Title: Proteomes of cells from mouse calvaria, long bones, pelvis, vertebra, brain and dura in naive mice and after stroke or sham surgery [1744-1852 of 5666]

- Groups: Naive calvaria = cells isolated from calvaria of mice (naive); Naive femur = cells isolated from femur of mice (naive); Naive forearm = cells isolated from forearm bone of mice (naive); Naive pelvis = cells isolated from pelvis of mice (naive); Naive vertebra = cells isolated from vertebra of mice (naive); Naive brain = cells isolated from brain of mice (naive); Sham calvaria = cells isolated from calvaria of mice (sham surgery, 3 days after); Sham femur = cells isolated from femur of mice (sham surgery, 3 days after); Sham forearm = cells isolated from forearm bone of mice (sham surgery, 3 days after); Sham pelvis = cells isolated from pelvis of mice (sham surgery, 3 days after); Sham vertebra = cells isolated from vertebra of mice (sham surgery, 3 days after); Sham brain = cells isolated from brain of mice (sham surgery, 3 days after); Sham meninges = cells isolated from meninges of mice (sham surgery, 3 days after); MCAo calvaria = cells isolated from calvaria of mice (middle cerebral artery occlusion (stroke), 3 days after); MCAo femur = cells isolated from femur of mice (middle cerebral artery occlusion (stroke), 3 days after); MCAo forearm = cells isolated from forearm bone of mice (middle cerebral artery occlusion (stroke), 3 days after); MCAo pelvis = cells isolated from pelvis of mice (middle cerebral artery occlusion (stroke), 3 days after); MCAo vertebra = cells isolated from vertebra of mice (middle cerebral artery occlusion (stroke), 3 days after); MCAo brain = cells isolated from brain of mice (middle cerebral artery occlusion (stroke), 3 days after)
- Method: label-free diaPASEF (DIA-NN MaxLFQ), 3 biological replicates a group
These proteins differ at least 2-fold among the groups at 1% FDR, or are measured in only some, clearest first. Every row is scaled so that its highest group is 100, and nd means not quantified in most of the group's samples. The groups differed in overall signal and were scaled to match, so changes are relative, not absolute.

gene,name,Naive calvaria,Naive femur,Naive forearm,Naive pelvis,Naive vertebra,Naive brain,Sham calvaria,Sham femur,Sham forearm,Sham pelvis,Sham vertebra,Sham brain,Sham meninges,MCAo calvaria,MCAo femur,MCAo forearm,MCAo pelvis,MCAo vertebra,MCAo brain
Pnn,Pinin,37,72,63,63,51,22,80,82,100,81,75,43,58,46,50,68,42,46,37
Calb2,Calretinin,nd,nd,nd,nd,3,78,nd,nd,nd,68,6,91,11,nd,nd,nd,69,5,100
Pdlim5,PDZ and LIM domain protein 5,44,53,58,55,93,32,55,40,59,59,87,21,57,44,51,53,43,100,24
Spcs2,Signal peptidase complex subunit 2,60,73,40,45,44,23,100,47,58,66,90,32,81,76,65,65,69,80,21
Erap1,Endoplasmic reticulum aminopeptidase 1,100,87,93,83,86,54,79,87,84,94,88,27,90,91,76,82,95,94,nd
Polr2a,DNA-directed RNA polymerase II subunit RPB1,83,72,76,74,66,22,91,82,73,58,67,51,62,71,100,76,85,69,23
Sccpdh,Saccharopine dehydrogenase-like oxidoreductase,nd,nd,23,nd,24,76,nd,14,21,26,36,100,70,nd,36,17,19,39,78
Armc1,Armadillo repeat-containing protein 1,21,23,22,23,28,100,15,19,22,22,23,47,27,29,25,24,27,29,54
Hdhd2,Haloacid dehalogenase-like hydrolase domain-containing protein 2,30,22,29,27,35,100,21,21,35,25,39,68,20,38,30,27,26,32,77
Tfam,"Transcription factor A, mitochondrial",24,37,31,33,56,48,20,25,23,25,37,62,47,30,27,32,25,39,100
Elob,Elongin-B,39,67,57,63,54,70,37,92,63,64,51,90,20,48,50,65,60,50,100
Csrp1,Cysteine and glycine-rich protein 1,25,35,41,34,33,59,28,40,48,42,44,59,16,29,46,41,35,32,100
Paxbp1,PAX3- and PAX7-binding protein 1,nd,28,20,22,20,nd,100,16,15,12,14,28,nd,nd,21,25,17,22,nd
Iqgap2,Ras GTPase-activating-like protein IQGAP2,71,90,88,83,78,33,75,99,85,92,76,40,nd,73,69,100,100,78,28
Timp2,Metalloproteinase inhibitor 2,70,22,31,27,26,20,100,24,21,25,25,16,96,72,17,29,27,25,16
Agps,"Alkyldihydroxyacetonephosphate synthase, peroxisomal",60,44,48,44,50,28,100,74,63,66,68,25,nd,68,49,51,55,46,22
Manf,Mesencephalic astrocyte-derived neurotrophic factor,34,64,63,58,59,17,37,100,90,85,70,51,44,41,52,76,64,41,41
Prpf19,Pre-mRNA-processing factor 19,100,76,77,79,74,36,73,85,64,60,60,42,72,90,57,79,80,74,23
Snrpa1,U2 small nuclear ribonucleoprotein A',59,79,81,75,70,18,52,96,99,100,78,24,40,58,53,72,74,67,27
Fabp4,"Fatty acid-binding protein, adipocyte",43,28,28,47,65,nd,43,27,24,46,73,nd,13,33,30,31,38,100,nd
Tpm3-rs7,"Tropomyosin 3, related sequence 7",22,60,54,52,39,13,34,100,77,69,55,40,17,53,30,77,46,30,36
Crmp1,Dihydropyrimidinase-related protein 1,nd,nd,nd,nd,nd,89,nd,nd,nd,nd,12,100,nd,nd,nd,nd,nd,nd,82
Grb2,Growth factor receptor-bound protein 2,68,77,90,77,75,75,86,86,92,91,94,70,17,67,49,78,88,68,100
Setd7,Histone-lysine N-methyltransferase SETD7,nd,19,19,14,19,56,nd,24,20,21,17,72,nd,nd,21,18,19,17,100
Tpm3,Tropomyosin alpha-3 chain,33,87,57,68,54,47,25,80,64,72,78,59,12,52,31,75,68,75,100
Serpinb9,Leukocyte elastase inhibitor,36,55,57,52,37,38,34,37,35,42,32,13,100,35,69,41,56,38,23
Kmt2a,Histone-lysine N-methyltransferase 2A,18,27,29,20,16,22,56,49,58,57,44,100,13,nd,49,24,21,15,37
Eif4g1,Eukaryotic translation initiation factor 4 gamma 1,77,95,93,88,75,38,64,100,96,96,81,43,30,63,74,80,79,71,43
Tlk2,Serine/threonine-protein kinase tousled-like 2,16,29,25,34,21,nd,26,100,65,37,34,nd,41,nd,17,34,13,18,nd
Copa,Coatomer subunit alpha,94,55,71,61,60,39,69,77,84,72,73,33,72,80,100,68,83,87,23
Tpmt,Thiopurine S-methyltransferase,31,32,26,43,35,100,nd,13,11,20,26,69,nd,nd,nd,21,28,28,89
Lnpk,Endoplasmic reticulum junction formation protein lunapark,35,38,35,33,38,80,30,56,44,43,40,83,25,27,41,36,41,37,100
Chchd4,Mitochondrial intermembrane space import and assembly protein 40,15,27,19,21,23,45,nd,30,26,30,33,77,23,18,24,29,26,23,100
Rhoc/Rhoa,Rho-related GTP-binding protein RhoC,35,44,51,52,45,48,49,100,93,85,77,57,25,61,61,75,84,58,97
Pdk2,"[Pyruvate dehydrogenase (acetyl-transferring)] kinase isozyme 2, mitochondrial",nd,nd,nd,25,99,100,nd,nd,20,26,82,85,44,nd,nd,22,22,59,87
Uaca,Uveal autoantigen with coiled-coil domains and ankyrin repeats,nd,9,24,26,26,22,98,5,20,25,17,nd,30,100,78,26,46,nd,nd
Rpl27a,Large ribosomal subunit protein uL15,68,22,33,31,31,19,30,53,57,45,69,20,22,30,23,32,51,100,12
Lsm2,U6 snRNA-associated Sm-like protein LSm2,57,53,69,65,55,21,41,53,57,49,40,nd,nd,82,100,56,52,50,18
Anxa6,Annexin A6,40,36,40,38,84,51,43,30,37,45,100,39,58,44,25,42,46,71,65
Araf,Serine/threonine-protein kinase A-Raf,nd,9,nd,nd,nd,36,nd,14,13,7,11,100,nd,nd,21,25,15,16,50
Mycbp,c-Myc-binding protein,46,100,79,67,59,19,36,83,72,62,45,30,22,35,65,81,59,34,44
Arl8a/Arl8b,ADP-ribosylation factor-like protein 8A,23,15,22,21,29,79,32,25,30,22,33,100,39,21,18,24,32,37,81
Lyar,Cell growth-regulating nucleolar protein,42,72,76,72,54,nd,70,100,100,98,62,62,nd,43,48,54,49,38,11
Vamp5,Vesicle-associated membrane protein 5,35,83,54,66,57,nd,17,100,69,70,61,34,14,27,13,70,46,38,14
Thumpd1,THUMP domain-containing protein 1,65,72,94,72,66,nd,48,78,63,71,50,24,nd,76,100,98,76,71,22
Rbm6,RNA-binding motif protein 6,19,24,15,17,15,nd,nd,17,16,15,12,100,nd,nd,25,15,14,24,nd
Slc12a7,Solute carrier family 12 member 7,nd,nd,nd,12,17,100,nd,8,nd,nd,6,nd,66,nd,nd,nd,nd,nd,95
Pcsk1n,ProSAAS,nd,nd,nd,nd,nd,39,nd,nd,nd,8,6,56,nd,nd,nd,nd,nd,4,100
Vcan,Versican core protein,nd,9,nd,nd,11,61,37,6,9,12,10,53,nd,25,nd,10,7,13,100
Tmed10,Transmembrane emp24 domain-containing protein 10,74,46,53,50,58,23,72,62,47,52,69,40,100,71,36,57,63,69,24
Swap70,Switch-associated protein 70,68,76,77,74,59,23,74,69,71,62,52,27,21,82,100,99,80,65,26
Stx19,Syntaxin-19,nd,nd,nd,nd,nd,78,nd,9,10,11,8,100,nd,nd,14,nd,11,nd,76
Hdgfl2,Hepatoma-derived growth factor-related protein 2,28,79,54,52,53,9,59,91,89,70,65,50,65,55,25,100,72,50,35
Echs1,"Enoyl-CoA hydratase, mitochondrial",36,42,37,37,91,85,34,30,33,49,85,51,79,38,35,43,46,97,100
Pbrm1,Protein polybromo-1,83,98,98,100,72,55,91,78,88,91,80,27,69,51,79,74,83,56,16
Tmed7,Transmembrane p24-trafficking protein 7,75,51,52,46,50,29,67,37,42,37,57,21,100,58,42,38,46,47,27
Cdkl5,Cyclin-dependent kinase-like 5,nd,nd,96,nd,nd,92,nd,14,nd,10,nd,99,nd,nd,nd,nd,nd,nd,100
Ppp6r2,Serine/threonine-protein phosphatase 6 regulatory subunit 2,7,11,12,14,11,12,29,9,11,13,8,9,100,6,20,12,11,12,16
Cand2,Cullin-associated NEDD8-dissociated protein 2,30,47,31,28,40,100,nd,14,16,19,23,15,nd,nd,21,27,31,34,74
Lsm14a,Protein LSM14 homolog A,52,75,80,81,78,17,72,91,100,91,67,34,nd,56,45,42,36,33,39
Glg1,Golgi apparatus protein 1,70,54,57,50,64,35,82,63,59,64,80,75,100,63,85,75,74,62,30
Grik1,"Glutamate receptor ionotropic, kainate 1",100,45,nd,49,61,37,79,48,41,38,54,nd,51,91,35,71,56,70,9
Grk3/Grk2,G protein-coupled receptor kinase 3,72,70,79,76,61,76,51,90,100,94,82,66,13,43,76,79,90,70,48
Qsox1,Sulfhydryl oxidase 1,57,27,28,31,42,17,79,34,33,33,32,nd,100,56,39,30,40,43,nd
Pfdn6,Prefoldin subunit 6,27,58,52,52,39,44,18,54,48,43,33,63,nd,38,40,40,36,29,100
Ints6l,Integrator complex subunit 6-like,nd,25,27,29,86,100,nd,16,20,34,42,24,58,nd,29,18,24,49,46
Phyhip,Phytanoyl-CoA hydroxylase-interacting protein,nd,nd,nd,nd,nd,100,nd,nd,nd,nd,10,60,nd,nd,nd,nd,nd,nd,69
Abhd12,Lysophosphatidylserine lipase ABHD12,37,26,29,26,35,99,38,30,28,29,38,77,100,nd,45,29,25,31,74
Eef1g,Elongation factor 1-gamma,100,78,84,78,71,37,90,84,78,74,76,34,50,78,59,83,82,85,26
Wasl,Actin nucleation-promoting factor WASL,nd,27,25,29,29,100,nd,nd,nd,nd,13,75,nd,nd,nd,11,nd,nd,95
Scamp2,Secretory carrier-associated membrane protein 2,74,73,81,59,83,28,86,61,78,78,100,43,36,58,64,65,79,71,16
Por,NADPH--cytochrome P450 reductase,42,37,35,33,41,45,40,29,33,32,39,40,100,36,37,33,33,36,40
Carmil1,F-actin-uncapping protein LRRC16A,19,15,16,30,87,61,20,26,19,26,53,66,15,26,22,25,31,100,26
Bid,BH3-interacting domain death agonist,51,85,85,71,60,23,55,84,100,80,62,13,nd,49,83,63,62,45,30
Rpl14,Large ribosomal subunit protein eL14,88,40,49,51,53,32,55,54,54,50,68,21,53,61,57,45,56,100,15
Hemgn,Hemogen,30,68,44,61,45,nd,35,86,100,67,46,nd,nd,22,30,45,33,22,nd
Epn2,Epsin-2,nd,nd,nd,nd,nd,49,nd,nd,nd,nd,8,67,nd,nd,nd,nd,nd,nd,100
Cd93,Complement component C1q receptor,38,32,28,31,30,nd,100,17,23,23,21,nd,53,26,57,11,20,22,nd
Alox5ap,Arachidonate 5-lipoxygenase-activating protein,100,37,43,48,50,nd,83,42,28,37,31,nd,24,79,37,37,43,70,nd
Atg16l1,Autophagy-related protein 16-1,24,41,30,33,20,31,nd,31,44,36,38,100,nd,nd,nd,45,35,19,90
Pafah1b1,Platelet-activating factor acetylhydrolase IB subunit beta,36,29,30,28,30,100,30,26,26,23,22,71,35,29,32,29,32,30,67
Htt,Huntingtin,30,22,19,27,25,100,nd,25,23,26,21,60,nd,34,30,26,28,19,52
Reps2,RalBP1-associated Eps domain-containing protein 2,nd,4,6,26,nd,26,nd,7,nd,nd,3,21,100,nd,nd,nd,nd,nd,36
Zpr1,Zinc finger protein ZPR1,46,100,79,84,63,17,43,75,67,65,51,25,nd,49,68,68,61,55,45
Sbf1,Myotubularin-related protein 5,28,31,27,28,30,77,27,24,28,23,23,100,27,37,26,34,28,31,75
Tollip,Toll-interacting protein,28,34,33,36,30,88,39,35,36,37,37,74,28,31,35,40,40,35,100
Mpp3,MAGUK p55 subfamily member 3,45,32,35,40,84,83,nd,30,24,30,73,84,88,30,60,46,52,100,77
Kgd4,Alpha-ketoglutarate dehydrogenase component 4,9,10,11,11,18,18,nd,7,14,15,29,23,nd,nd,12,8,7,20,100
Dag1,Dystroglycan 1,38,16,15,19,45,45,27,13,22,16,37,63,60,100,22,14,15,39,71
Lzic,Protein LZIC,43,100,76,84,75,51,30,64,50,64,47,43,20,56,41,68,60,46,65
Vps45,Vacuolar protein sorting-associated protein 45,35,38,30,29,28,100,nd,27,24,24,29,78,85,nd,56,36,40,30,62
Acsl3,Fatty acid CoA ligase Acsl3,nd,nd,nd,nd,16,56,nd,13,13,21,27,100,nd,nd,nd,nd,nd,18,42
Arpc4,Actin-related protein 2/3 complex subunit 4,84,42,48,50,55,100,63,33,32,32,31,39,25,75,20,37,43,51,54
Ppp1ca/Ppp1cb/Ppp1cc,Serine/threonine-protein phosphatase PP1-alpha catalytic subunit,59,30,47,39,42,88,66,52,46,50,47,100,49,78,16,47,64,60,100
Astn2,Astrotactin-2,nd,nd,nd,nd,nd,63,nd,5,nd,nd,nd,100,79,nd,nd,13,nd,nd,62
Eipr1,EARP and GARP complex-interacting protein 1,27,33,30,34,28,74,16,29,24,29,19,53,nd,31,39,33,36,33,100
Me1,NADP-dependent malic enzyme,47,nd,nd,16,31,100,42,nd,nd,17,26,63,57,80,nd,nd,15,32,60
Smarcad1,SWI/SNF-related matrix-associated actin-dependent regulator of chromatin subfamily A containing DEAD/H box 1,nd,18,13,nd,4,nd,nd,15,21,11,10,nd,nd,nd,100,8,25,nd,nd
Rbm26,RNA-binding protein 26,24,34,30,25,25,100,nd,28,24,25,20,10,nd,nd,18,29,21,20,31
Eif3l,Eukaryotic translation initiation factor 3 subunit L,90,79,83,80,74,34,74,83,78,73,70,26,33,83,68,100,93,83,24
Sf3a2,Splicing factor 3A subunit 2,61,43,64,65,52,17,100,50,77,67,58,32,70,63,57,58,67,56,24
Dnajb2,DnaJ homolog subfamily B member 2,16,32,25,26,19,53,nd,15,18,16,20,75,nd,nd,28,18,18,nd,100
Cstdc4,Cystatin domain-containing 4,25,29,27,37,26,nd,80,61,66,86,62,nd,nd,100,69,90,87,85,nd
Synj2bp,Synaptojanin-2-binding protein,28,49,38,39,51,97,21,26,35,34,52,97,39,20,24,26,34,44,100
Klkb1,Plasma kallikrein,36,nd,6,7,10,6,88,nd,nd,nd,nd,nd,54,100,21,21,16,32,nd
Dnaja4,DnaJ homolog subfamily A member 4,nd,29,31,34,43,82,nd,28,30,29,41,100,nd,nd,nd,19,nd,37,73
Tor1aip1,Torsin-1A-interacting protein 1,49,55,55,51,71,23,72,59,65,69,71,24,91,73,37,79,78,100,29
Myadm,Myeloid-associated differentiation marker,nd,nd,nd,nd,30,92,nd,24,22,22,39,100,nd,nd,21,14,13,38,53
Rab11fip5,Rab11 family-interacting protein 5,nd,20,19,17,21,73,nd,22,21,23,28,82,47,nd,42,nd,15,18,100